## Culture supernatant proteins of Corynebacterium diphtheriae strain 1737 under high iron, iron restriction with ferric chloride, and iron restriction with human hemoglobin

Toxigenic Corynebacterium diphtheriae strain 1737 was grown in an iron-free defined medium under three conditions: ample ferric chloride, or iron restricted by the chelator EDDHA with either ferric chloride or human methemoglobin as the iron source. The cell-free, filtered culture supernatant was collected to sample secreted proteins. In this species the iron-dependent repressor DtxR shuts down iron- and heme-acquisition genes, and the diphtheria toxin gene, when iron is plentiful, so these genes are expected to rise when iron is scarce.

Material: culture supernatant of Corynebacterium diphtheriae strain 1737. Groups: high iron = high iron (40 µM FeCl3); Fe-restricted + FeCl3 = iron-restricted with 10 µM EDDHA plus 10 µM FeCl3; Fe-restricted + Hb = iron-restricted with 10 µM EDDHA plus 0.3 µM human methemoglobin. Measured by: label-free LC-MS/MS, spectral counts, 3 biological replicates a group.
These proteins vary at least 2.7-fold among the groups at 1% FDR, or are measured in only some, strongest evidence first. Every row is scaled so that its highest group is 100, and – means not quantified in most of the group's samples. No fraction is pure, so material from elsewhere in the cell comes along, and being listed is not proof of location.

Ferrisiderophore receptor Irp6A (irp6A): high iron = 7, Fe-restricted + FeCl3 = 81, Fe-restricted + Hb = 100; DNA topoisomerase 1 (topA): high iron = 9, Fe-restricted + FeCl3 = 100, Fe-restricted + Hb = 95; Inosine-5'-monophosphate dehydrogenase (guaB): high iron = 20, Fe-restricted + FeCl3 = 92, Fe-restricted + Hb = 100; Putative mutase (DIP0274): high iron = 19, Fe-restricted + FeCl3 = 100, Fe-restricted + Hb = 88; Integration host factor (mihF): high iron = 15, Fe-restricted + FeCl3 = 86, Fe-restricted + Hb = 100; ATP-dependent Clp protease ATP-binding subunit (clpC): high iron = 15, Fe-restricted + FeCl3 = 100, Fe-restricted + Hb = 89; ATP-dependent RNA helicase DeaD (deaD): high iron = 20, Fe-restricted + FeCl3 = 100, Fe-restricted + Hb = 76; Ribosomal RNA small subunit methyltransferase H (rsmH): high iron = 20, Fe-restricted + FeCl3 = 77, Fe-restricted + Hb = 100; Putative substrate-binding transport protein (DIP2128): high iron = 18, Fe-restricted + FeCl3 = 100, Fe-restricted + Hb = 77; Ferritin (DIP1866): high iron = 100, Fe-restricted + FeCl3 = 25, Fe-restricted + Hb = 27; CRISPR-associated endonuclease Cas9 (cas9): high iron = 19, Fe-restricted + FeCl3 = 100, Fe-restricted + Hb = 66; Putative iron-siderophore uptake system exported solute-binding component (DIP1062): high iron = 24, Fe-restricted + FeCl3 = 92, Fe-restricted + Hb = 100; Pyridoxal 5'-phosphate synthase subunit PdxS (pdxS): high iron = 22, Fe-restricted + FeCl3 = 100, Fe-restricted + Hb = 100; Energy-dependent translational throttle protein EttA (ettA): high iron = 28, Fe-restricted + FeCl3 = 55, Fe-restricted + Hb = 100.
Putative endopeptidase (DIP0154): high iron = 37, Fe-restricted + FeCl3 = 79, Fe-restricted + Hb = 100; DUF349 domain-containing protein (DIP1445): high iron = 37, Fe-restricted + FeCl3 = 100, Fe-restricted + Hb = 82.

The ferrisiderophore receptor Irp6A and the siderophore-binding protein DIP1062 are much lower in high iron than under either restricted condition, while ferritin, an iron-storage protein, peaks in high iron, which fits DtxR-controlled iron homeostasis. Many of the varying proteins, such as DNA topoisomerase I, IMP dehydrogenase and ClpC, are normally cytoplasmic, so part of the supernatant signal likely comes from cell lysis rather than true secretion.